Arabidopsis thaliana seedling root proteome over 24 h of salt or mannitol stress

Roots of Col-0 seedlings were harvested 1, 3, 6, 12 and 24 h after transfer, at ZT3, from half-strength MS agar onto control plates or onto plates containing 150 mM NaCl or 300 mM mannitol. Roots contact the stress medium directly. Mannitol imposes osmotic stress alone, whereas NaCl adds sodium ion toxicity. Proteins were quantified by label-free data-independent acquisition.

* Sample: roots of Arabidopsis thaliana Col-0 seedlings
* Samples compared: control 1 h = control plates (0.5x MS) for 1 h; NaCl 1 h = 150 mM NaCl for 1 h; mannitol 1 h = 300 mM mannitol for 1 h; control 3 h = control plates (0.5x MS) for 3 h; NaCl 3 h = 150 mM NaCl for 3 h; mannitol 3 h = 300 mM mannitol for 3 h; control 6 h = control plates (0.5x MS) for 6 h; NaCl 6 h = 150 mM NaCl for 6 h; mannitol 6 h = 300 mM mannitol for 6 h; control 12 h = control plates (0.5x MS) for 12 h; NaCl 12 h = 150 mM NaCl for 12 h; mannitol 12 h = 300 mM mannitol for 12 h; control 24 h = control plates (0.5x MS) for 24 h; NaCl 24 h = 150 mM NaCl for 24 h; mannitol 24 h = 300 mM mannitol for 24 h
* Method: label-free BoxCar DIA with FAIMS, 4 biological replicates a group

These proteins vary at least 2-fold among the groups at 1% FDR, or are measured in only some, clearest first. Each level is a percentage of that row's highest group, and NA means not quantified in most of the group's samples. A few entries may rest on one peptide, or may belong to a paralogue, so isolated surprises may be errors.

Gene name	Accession	Name	control 1 h	NaCl 1 h	mannitol 1 h	control 3 h	NaCl 3 h	mannitol 3 h	control 6 h	NaCl 6 h	mannitol 6 h	control 12 h	NaCl 12 h	mannitol 12 h	control 24 h	NaCl 24 h	mannitol 24 h
At2g38870	AT2G38870	Serine protease inhibitor%2C potato inhibitor I-type family protein	NA	NA	NA	45	NA	37	<1	44	NA	37	46	61	100	37	NA
RD29A	Q06738	Low-temperature-induced 78 kDa protein	12	12	13	33	45	74	42	75	90	40	82	100	30	85	89
ADH1	P06525	Alcohol dehydrogenase class-P	15	12	16	17	24	31	19	71	56	27	74	73	20	100	84
FMOGS-OX4	Q93Y23	Flavin-containing monooxygenase FMO GS-OX4	26	20	22	31	60	100	31	93	95	32	68	82	25	58	57
CEN	Q9ZNV5	Protein CENTRORADIALIS-like	19	19	20	22	25	27	20	42	42	26	67	48	28	100	58
AT4G31020	AT4G31020	alpha/beta-Hydrolases superfamily protein	NA	NA	100	NA	NA	NA	NA	97	25	NA	<1	43	94	52	NA
ASN1	P49078	Asparagine synthetase [glutamine-hydrolyzing] 1	20	16	20	34	29	25	43	64	34	29	100	60	23	66	74
MGL	Q9SGU9	Methionine gamma-lyase	21	25	23	32	27	26	32	47	54	37	72	52	30	82	100
At5g07330	AT5G07330	NFU1 iron-sulfur cluster protein	NA	5	NA	NA	16	15	10	20	46	11	36	51	NA	48	100
SUS1	P49040	Sucrose synthase 1	38	40	42	39	51	58	45	70	84	46	76	88	46	86	100
PER49	O23237	Peroxidase 49	14	14	20	18	18	17	20	14	27	36	18	62	58	25	100
UGT89B1	Q9C9B0	Flavonol 3-O-glucosyltransferase UGT89B1	31	30	31	30	40	48	29	54	52	33	76	76	39	100	100
HSPRO2	O04203	Nematode resistance protein-like HSPRO2	73	46	74	37	56	100	21	46	47	17	56	40	20	36	41
STP13	Q94AZ2	Sugar transport protein 13	14	22	13	22	29	25	33	37	49	39	46	74	26	87	100
PELPK1	Q9LXB8	Protein PELPK1	22	19	24	17	17	30	18	22	68	27	24	100	23	29	75
SUS3	Q9M111	Sucrose synthase 3	36	31	23	29	30	28	30	42	47	34	54	58	38	74	100
At5g37990	Q9FKC8	Probable S-adenosylmethionine-dependent methyltransferase At5g37990	29	32	32	31	38	38	35	51	46	55	69	73	50	100	99
EXLB1	O23547	Expansin-like B1	22	22	17	18	18	16	20	30	35	13	57	53	16	82	100
At1g23130	AT1G23130	Polyketide cyclase/dehydrase and lipid transport superfamily protein	31	34	38	30	55	41	40	72	58	49	71	57	31	100	71
AT4G01870	AT4G01870	tolB protein-like protein	42	40	41	46	52	56	54	61	61	62	65	77	58	89	100
BGLU30	Q9M1C9	Beta-glucosidase 30	NA	NA	NA	11	14	19	7	46	55	NA	41	33	NA	50	100
At5g43580	AT5G43580	Serine protease inhibitor%2C potato inhibitor I-type family protein	39	27	42	49	40	43	54	47	65	69	57	57	71	61	100
RFS2	Q94A08	Probable galactinol--sucrose galactosyltransferase 2	51	66	50	55	42	36	61	45	25	73	33	39	57	35	100
C/VIF1	F4HWQ8	Cell wall / vacuolar inhibitor of fructosidase 1	24	19	34	47	18	36	NA	38	75	33	37	90	30	37	100
At2g23540	O80470	GDSL esterase/lipase At2g23540	59	43	41	54	40	51	52	34	51	63	31	71	90	39	100
CHS	P13114	Chalcone synthase	18	13	12	13	9	16	16	24	14	100	29	32	63	26	47
PAE7	Q940J8	Pectin acetylesterase 7	93	75	91	97	55	100	87	62	93	88	50	100	99	36	88
VTL5	Q9LSF6	Vacuolar iron transporter homolog 2.1	89	72	100	62	70	57	78	62	41	60	69	19	79	49	25
RFS6	Q8RX87	Probable galactinol--sucrose galactosyltransferase 6	44	46	46	72	37	39	100	43	38	80	45	59	82	43	68
PMAT1	Q940Z5	Phenolic glucoside malonyltransferase 1	29	30	30	35	40	39	41	54	64	43	62	67	37	91	100
LAC5	Q9SIY8	Laccase-5	38	32	16	27	36	50	25	49	53	44	64	100	44	42	70
4CL1	Q42524	4-coumarate--CoA ligase 1	40	46	47	42	40	45	46	52	70	58	70	94	44	83	100
PER45	Q96522	Peroxidase 45	100	83	98	98	47	99	84	49	80	85	75	85	77	37	79
CAD5	O49482	Cinnamyl alcohol dehydrogenase 5	53	48	52	58	62	53	65	70	81	66	86	87	63	99	100
ERD10	P42759	Dehydrin ERD10	26	29	28	35	43	46	38	55	62	32	43	75	33	52	100
HSFB2A	Q9SCW4	Heat stress transcription factor B-2a	40	35	55	42	72	48	43	67	100	NA	75	48	11	74	50
PAL2	P45724	Phenylalanine ammonia-lyase 2	45	39	40	43	39	37	43	45	59	66	59	90	54	68	100
MBS1	Q9M8S0	Protein METHYLENE BLUE SENSITIVITY 1	29	NA	23	36	42	51	57	NA	NA	100	NA	44	71	NA	NA
EXPB3	Q9M0I2	Expansin-B3	100	94	100	56	41	66	52	39	41	66	21	35	74	17	30
FAR5	Q0WRB0	Probable fatty acyl-CoA reductase 5	60	100	NA	25	34	NA	NA	NA	71	14	NA	29	NA	NA	34
BFT	Q9FIT4	Protein BROTHER of FT and TFL 1	40	46	29	45	50	45	42	64	50	58	79	87	62	100	100
At3g50400	Q9M2R9	GDSL esterase/lipase At3g50400	53	38	30	37	32	59	35	31	52	45	39	100	64	38	76
GCL1	Q9FJN7	LanC-like protein GCL1	61	33	44	71	66	54	100	96	69	81	94	87	90	88	87
GSTU5	P46421	Glutathione S-transferase U5	45	33	40	53	55	55	72	69	74	69	82	85	71	100	93
GH3.15	Q8GZ29	Indole-3-acetic acid-amido synthetase GH3.15	40	35	34	44	49	49	54	54	58	58	68	76	55	100	90
SOT15	Q8L5A7	Cytosolic sulfotransferase 15	NA	NA	NA	11	88	93	92	100	54	48	89	93	63	77	66
LOX1	Q06327	Linoleate 9S-lipoxygenase 1	40	40	40	45	47	47	55	57	54	64	69	56	89	100	81
KTI1	Q39091	Kunitz trypsin inhibitor 1	78	72	99	69	51	63	60	35	40	63	20	67	100	41	59
At1g64390	Q42059	Endoglucanase 6	100	95	77	76	28	72	78	36	40	85	50	74	88	33	47
PAL1	P35510	Phenylalanine ammonia-lyase 1	49	52	49	49	47	45	54	57	71	83	71	87	55	75	100
AT4G22690	AT4G22690	cytochrome P450%2C family 706%2C subfamily A%2C polypeptide 1	22	23	26	46	29	24	50	35	57	51	45	100	36	38	76
At5g18470	AT5G18470	Curculin-like (mannose-binding) lectin family protein	19	21	17	28	29	35	17	43	49	42	30	76	31	34	100
PAL4	Q9SS45	Phenylalanine ammonia-lyase 4	48	46	47	42	41	44	42	47	71	56	64	79	46	73	100
XTH8	Q8L9A9	Probable xyloglucan endotransglucosylase/hydrolase protein 8	100	71	61	61	60	73	24	58	30	65	37	27	75	21	22
BAM1	Q9LIR6	Beta-amylase 1, chloroplastic	50	48	53	48	83	100	44	73	72	45	51	68	41	62	62
MOT2	Q0WP36	Molybdate transporter 2	40	54	100	25	17	28	19	26	15	13	28	17	19	12	9
NIT2	P32962	Nitrilase 2	42	38	29	47	57	48	50	43	43	56	57	51	63	91	100
KTI4	Q8RXD5	Kunitz trypsin inhibitor 4	44	38	39	44	45	52	55	56	59	51	66	64	57	90	100
LAC12	Q9FLB5	Laccase-12	10	NA	28	17	27	20	NA	26	58	31	20	67	31	27	100
DRM1	B9DGG8	Dormancy-associated protein 1	68	56	78	92	72	100	70	35	50	37	33	76	65	15	36
NSP5	Q93XW5	Thiohydroximate-O-sulfate sulfur/sulfate-lyase (nitrile-forming) NSP5	41	39	35	41	52	52	47	72	83	55	79	97	42	100	98
PPDK	O23404	Pyruvate, phosphate dikinase 1, chloroplastic	36	35	32	40	35	39	51	34	35	44	49	50	47	65	100
ADT5	Q9FNJ8	Arogenate dehydratase 5, chloroplastic	50	42	45	48	57	55	53	63	86	64	66	98	58	71	100
POX1	P92983	Proline dehydrogenase 1, mitochondrial	56	36	47	92	41	38	100	37	39	75	36	54	65	36	62
PER42	Q9SB81	Peroxidase 42	90	75	100	69	48	75	82	48	40	96	52	60	95	26	40
RPL37A/RPL37B/RPL37C	Q8LFH7	Large ribosomal subunit protein eL37z	100	98	100	69	54	73	29	21	73	54	12	55	26	13	13
RBG4	Q9LIS2	Glycine-rich RNA-binding protein 4, mitochondrial	44	53	100	53	38	34	23	35	56	52	13	35	27	35	50
GPAT5	Q9CAY3	Glycerol-3-phosphate acyltransferase 5	50	50	44	48	56	71	44	45	70	67	41	100	71	56	76
RDL5	Q9SUS9	Probable cysteine protease RDL5	61	81	100	73	35	51	61	42	58	75	42	50	86	42	50
NRT3.1	Q9FGS5	High-affinity nitrate transporter 3.1	19	31	61	71	42	35	90	47	33	100	47	42	53	46	67
D14	Q9SQR3	Strigolactone esterase D14	41	37	44	60	51	49	71	61	66	75	55	73	75	72	100
SDC	Q9MA74	Serine decarboxylase	100	78	68	67	73	65	82	61	52	76	53	44	78	52	31
At5g17760	Q9FN75	AAA-ATPase At5g17760	55	49	51	55	68	76	61	83	84	66	97	90	56	100	78
FLS1	Q96330	Flavonol synthase/flavanone 3-hydroxylase	30	31	25	18	20	26	21	18	16	100	39	32	68	35	49
At1g15230	AT1G15230	Uncharacterized protein	89	69	100	40	37	42	35	41	35	35	23	32	38	34	43
SPS2	Q9FY54	Probable sucrose-phosphate synthase 2	53	54	44	43	61	74	44	70	86	42	70	76	53	93	100
AXL1	Q9ZV69	NEDD8-activating enzyme E1 regulatory subunit AXL	79	71	59	53	100	94	63	38	23	51	35	41	69	45	36
PER25	O80822	Peroxidase 25	100	62	41	90	NA	53	62	NA	48	70	NA	70	73	NA	36
CYP72A15	Q9LUC5	Cytochrome P450 72A15	61	37	43	56	52	60	77	75	94	71	72	86	56	90	100
At1g15740	AT1G15740	Leucine-rich repeat family protein	37	52	74	42	48	68	33	38	73	36	23	56	67	34	100
PAP17	Q9SCX8	Purple acid phosphatase 17	42	21	35	30	45	50	22	64	88	26	52	98	36	76	100
FACT	Q9FFQ7	Fatty alcohol:caffeoyl-CoA acyltransferase	49	44	48	55	57	63	51	59	55	55	78	75	67	95	100
AT5G61820	AT5G61820	stress up-regulated Nod 19 protein	50	45	54	56	61	73	54	71	95	56	65	85	62	74	100
CYP81F4	Q9SZU1	Cytochrome P450 81F4	61	48	52	69	54	55	78	57	53	100	61	60	99	73	59
LACS8	Q9SJD4	Long chain acyl-CoA synthetase 8	51	51	49	55	63	66	63	63	79	59	81	80	57	94	100
AVT1A	O80668	Amino acid transporter AVT1A	35	23	NA	45	64	86	73	66	82	NA	61	95	NA	87	100
LIS	O22212	U4/U6 small nuclear ribonucleoprotein PRP4-like protein	75	86	87	67	60	29	77	58	100	69	95	60	17	70	83
FUT1	Q9SWH5	Galactoside 2-alpha-L-fucosyltransferase	60	79	75	69	44	76	92	55	29	56	53	25	53	100	16
BCAT4	Q9LE06	Methionine aminotransferase BCAT4	56	61	60	67	70	63	51	50	54	60	40	36	100	28	19
ELI5	Q8RY79	Phenylacetaldehyde synthase	61	37	24	60	60	61	42	62	53	56	64	100	67	80	69
COB	Q94KT8	Protein COBRA	78	100	97	85	56	67	63	55	64	69	43	49	66	33	47
At5g50180	AT5G50180	Protein kinase superfamily protein	NA	47	61	56	66	35	95	NA	64	NA	NA	63	100	77	NA
WSD7	Q94CK0	Wax ester synthase/diacylglycerol acyltransferase 7	54	43	48	41	39	54	48	44	57	54	41	100	58	49	89
RPL27AC	P49637	Large ribosomal subunit protein uL15x	92	100	90	78	62	76	77	70	61	67	56	55	68	38	43
At5g05960	AT5G05960	Bifunctional inhibitor/lipid-transfer protein/seed storage 2S albumin superfamily protein	65	38	36	22	NA	100	41	NA	28	94	NA	38	76	NA	44
AT5G64250	AT5G64250	Aldolase-type TIM barrel family protein	58	51	48	60	67	63	56	65	72	69	68	70	70	80	100
At1g67360	Q9FYF7	REF/SRPP-like protein At1g67360	48	64	62	57	51	59	34	58	89	38	59	61	37	100	92
STR18	Q9FKW8	Thiosulfate sulfurtransferase 18	40	43	43	36	43	40	45	43	50	51	64	70	43	70	100
VHA-d2	Q9LHA4	V-type proton ATPase subunit d2	100	86	87	85	80	68	62	63	69	47	45	54	46	51	59
SCPL48	Q56WF8	Serine carboxypeptidase-like 48	54	55	58	51	55	55	47	46	56	55	48	77	49	71	100
DPBF3	Q9LES3	ABSCISIC ACID-INSENSITIVE 5-like protein 2	NA	NA	NA	NA	31	NA	100	39	24	58	27	NA	NA	47	NA
SSL8	Q9M1J7	Protein STRICTOSIDINE SYNTHASE-LIKE 8	60	49	47	45	70	58	52	70	72	60	65	77	60	89	100
At3g26460	AT3G26460	Polyketide cyclase/dehydrase and lipid transport superfamily protein	44	46	48	54	60	49	62	63	64	69	62	81	73	100	92
At4g22360	AT4G22360	SWIB complex BAF60b domain-containing protein	76	40	22	57	77	100	84	90	NA	68	91	83	88	77	NA
AT1G61990.1	AT1G61990.1	Mitochondrial transcription termination factor family protein	92	93	74	100	75	75	64	51	56	54	35	86	51	42	46
HHT1	Q94CD1	Omega-hydroxypalmitate O-feruloyl transferase	52	47	48	51	50	54	51	47	94	54	50	100	56	56	84
At3g55430	AT3G55430	O-Glycosyl hydrolases family 17 protein	64	57	66	64	61	69	56	56	82	79	45	73	62	59	100
AT1G14120	AT1G14120	2-oxoglutarate (2OG) and Fe(II)-dependent oxygenase superfamily protein	38	38	41	45	55	50	63	66	52	66	83	53	77	100	84
CYP86A2	O23066	Cytochrome P450 86A2	65	47	49	63	53	74	57	41	53	65	37	100	70	42	73
ALDH2B7	Q8S528	Aldehyde dehydrogenase family 2 member B7, mitochondrial	48	57	57	55	66	60	61	59	69	61	66	85	68	85	100
CESA2	O48947	Cellulose synthase A catalytic subunit 2 [UDP-forming]	100	84	94	72	71	67	78	67	59	84	52	55	76	50	50
At3g15590	Q9LRP6	Pentatricopeptide repeat-containing protein At3g15590, mitochondrial	NA	100	NA	NA	57	87	40	37	42	27	100	84	70	43	NA
At3g28580	Q9LJJ7	AAA-ATPase At3g28580	44	26	34	64	41	NA	NA	NA	73	33	54	81	73	NA	100
GSL-OH	Q9SKK4	Probable 2-oxoacid dependent dioxygenase	49	46	46	46	71	55	66	65	68	66	66	84	74	90	100
SUC1	Q39232	Sucrose transport protein SUC1	85	82	84	100	64	64	90	55	37	97	40	44	84	41	49
AKR4C9	Q0PGJ6	NADPH-dependent aldo-keto reductase, chloroplastic	62	62	39	46	64	39	48	51	49	25	52	54	27	100	76
JOX2	Q9FFF6	Jasmonate-induced oxygenase 2	53	46	57	81	57	46	88	52	58	89	61	59	100	64	71
At5g38020	AT5G38020	S-adenosyl-L-methionine-dependent methyltransferases superfamily protein	47	54	44	47	49	56	58	52	47	86	60	72	99	100	82
At1g68440	AT1G68440	transmembrane protein	59	34	24	58	69	100	45	63	29	45	52	48	74	59	37
At4g02360	AT4G02360	transmembrane protein%2C putative (Protein of unknown function%2C DUF538)	43	45	45	47	69	51	54	51	65	54	59	90	53	76	100
At2g16595	AT2G16595	Translocon-associated protein (TRAP)%2C alpha subunit	69	66	56	72	NA	49	60	67	89	NA	NA	42	100	37	NA
AT1G56660	AT1G56660	MAEBL domain protein	NA	NA	NA	NA	NA	51	27	39	100	NA	NA	49	35	NA	59
APR3	P92980	5'-adenylylsulfate reductase 3, chloroplastic	44	45	48	75	58	56	65	67	64	100	78	54	79	71	42
VSP1	O49195	Vegetative storage protein 1	34	36	31	32	46	38	48	54	43	53	49	43	84	100	67
GSTU4	Q9ZW27	Glutathione S-transferase U4	NA	33	NA	35	46	41	36	60	49	54	91	60	70	92	100
RPT2	Q682S0	Root phototropism protein 2	79	96	78	64	95	63	98	66	49	77	52	35	100	66	49
AT5G55180	AT5G55180	O-Glycosyl hydrolases family 17 protein	36	42	29	45	50	89	44	40	92	44	40	100	39	61	74
At1g12200	Q9FWW9	Flavin-containing monooxygenase FMO GS-OX-like 2	41	37	39	43	40	50	48	36	75	45	52	85	61	78	100
At2g43610	O22842	Endochitinase At2g43610	62	59	67	95	29	66	62	36	90	76	100	97	68	50	98
HPD	P93836	4-hydroxyphenylpyruvate dioxygenase	46	51	49	51	54	57	56	61	74	63	74	89	59	78	100
CML12	P25071	Calmodulin-like protein 12	43	38	38	54	39	38	64	53	66	50	59	78	28	53	100
CASP2	Q9CAX3	Casparian strip membrane protein 2	83	74	89	100	60	59	90	60	67	65	70	47	52	47	28
CEL3	Q9C9H5	Endoglucanase 9	67	67	64	67	53	79	54	50	83	70	38	66	58	38	100
AT5G59480	AT5G59480	Haloacid dehalogenase-like hydrolase (HAD) superfamily protein	66	57	35	65	89	98	41	99	69	46	66	100	56	57	71
CAT1	Q96528	Catalase-1	44	48	48	46	50	51	59	56	60	61	76	61	52	90	100
At4g17550	O23596	Putative glycerol-3-phosphate transporter 4	44	47	53	54	60	63	54	62	93	30	77	78	46	100	89
ENODL2	Q9T076	Early nodulin-like protein 2	51	46	51	48	67	64	77	78	74	64	78	86	55	100	87
XTH20	Q9FI31	Xyloglucan endotransglucosylase/hydrolase protein 20	62	46	65	62	49	53	58	42	70	65	33	72	100	31	54
AT1G24160	AT1G24160	triadin	69	92	100	66	72	83	78	75	45	52	81	40	75	50	30
LRX4	Q9LHF1	Leucine-rich repeat extensin-like protein 4	83	94	70	48	57	78	44	46	39	45	100	64	50	56	41
MSR2	Q0WPA5	Protein MANNAN SYNTHESIS-RELATED 2	95	98	78	69	89	82	62	76	54	100	66	53	70	57	42
CML35	P30188	Probable calcium-binding protein CML35	62	52	59	76	52	66	67	70	100	67	52	82	77	44	86
PES	Q9LYK7	Pescadillo homolog	73	95	79	82	73	73	100	65	71	74	83	68	48	61	35
GPX3	O22850	Probable glutathione peroxidase 3, mitochondrial	100	94	90	95	92	96	73	79	74	78	64	69	63	46	61
CAD1	Q9CAI3	Probable cinnamyl alcohol dehydrogenase 1	58	53	48	61	76	72	63	64	69	78	77	83	68	81	100
RPL2-C	Q8VZU4	Large ribosomal subunit protein uL2my, C-terminal part	82	100	88	70	75	80	69	87	53	59	49	56	80	34	64
At2g47710	AT2G47710	Adenine nucleotide alpha hydrolases-like superfamily protein	71	69	32	61	76	96	73	66	47	64	100	82	91	79	80
AT3G08030	AT3G08030	DNA-directed RNA polymerase subunit beta (Protein of unknown function%2C DUF642)	100	93	100	80	80	95	81	71	85	79	57	78	96	49	73
RLT2	Q9FFH1	Homeobox-DDT domain protein RLT2	78	82	100	96	91	96	54	70	71	65	62	59	63	42	46
P5CSA	P54887	Delta-1-pyrroline-5-carboxylate synthase A	66	61	53	57	45	53	55	80	93	59	76	93	38	88	100
CYP71A19	Q9T0K0	Cytochrome P450 71A19	58	58	49	47	64	75	68	72	56	70	84	83	81	97	100
CYP86A1	P48422	Cytochrome P450 86A1	58	63	75	57	51	55	68	50	63	95	57	100	89	84	82
BGAL5	Q9MAJ7	Beta-galactosidase 5	90	85	96	95	68	89	83	60	100	95	62	93	71	47	72
At5g16090	AT5G16090	RAD23 UV excision repair family protein	50	60	NA	NA	66	NA	NA	NA	100	NA	NA	NA	47	95	69
At5g06660	AT5G06660	transmembrane/coiled-coil protein (Protein of unknown function DUF106%2C transmembrane)	97	100	80	82	75	57	68	47	66	38	35	57	60	49	52
At4g20830	Q9SVG4	Berberine bridge enzyme-like 19	50	56	52	64	46	60	56	61	79	81	86	87	62	60	100
AT4G38920.2	AT4G38920.2	vacuolar-type H[+]-ATPase C3	45	58	49	48	56	47	78	75	72	82	100	69	53	100	72
CXE12	Q9SMN0	Probable carboxylesterase 12	57	46	56	55	56	56	59	60	60	59	56	65	66	80	100
F3H	Q9S818	Naringenin,2-oxoglutarate 3-dioxygenase	52	51	39	39	54	56	47	55	40	100	57	64	77	59	68
At1g30700	Q9SA85	Berberine bridge enzyme-like 8	43	38	41	54	45	54	40	49	59	51	81	73	56	68	100
FDH1	Q9S7E4	Formate dehydrogenase, chloroplastic/mitochondrial	48	48	49	51	52	43	80	62	70	55	68	87	53	100	99
AT3G11930	AT3G11930	Adenine nucleotide alpha hydrolases-like superfamily protein	44	42	43	58	54	45	61	43	57	62	61	74	48	80	100
SBT1.6	O49607	Subtilisin-like protease SBT1.6	100	79	96	74	74	79	56	62	66	82	46	60	77	53	56
XTH18	Q9M0D2	Probable xyloglucan endotransglucosylase/hydrolase protein 18	95	100	96	90	51	71	68	58	62	55	76	76	63	41	48
GSTF2	P46422	Glutathione S-transferase F2	40	43	48	54	40	45	42	44	48	42	51	55	45	58	100
GLN1-2	Q8LCE1	Glutamine synthetase cytosolic isozyme 1-2	81	73	78	81	74	91	73	68	67	73	47	71	100	50	84
GG2	Q93V47	Guanine nucleotide-binding protein subunit gamma 2	50	NA	66	50	63	52	61	54	100	55	48	55	51	81	52
AER	Q39172	NADPH-dependent oxidoreductase 2-alkenal reductase	43	49	45	52	46	53	98	60	44	100	73	85	88	93	96
CK1	Q9M9H6	Probable choline kinase 1	48	60	58	72	70	90	67	83	97	66	80	84	68	83	100
DOX1	Q9SGH6	Alpha-dioxygenase 1	45	44	47	50	48	54	54	54	64	60	98	63	63	89	100
AT5G62350.1	AT5G62350.1	Plant invertase/pectin methylesterase inhibitor superfamily protein	71	58	58	93	72	76	100	63	68	79	49	67	62	48	54
ABCB27	Q0WML0	ABC transporter B family member 27	67	88	56	75	59	84	47	77	77	71	98	75	80	86	100
IVD	Q9SWG0	Isovaleryl-CoA dehydrogenase, mitochondrial	70	48	56	72	69	64	74	67	80	71	84	85	73	98	100

Dehydration- and hypoxia-associated proteins such as RD29A, ADH1 and the sucrose synthases SUS1 and SUS3 climb from about 3–6 h and are highest in NaCl- or mannitol-treated roots at later time points. The sugar transporter STP13 and expansin-like EXLB1 follow a similar pattern. Control roots also show some drift over the day, for example RD29A at 3 h, so the matched control at each time point is the fairer reference.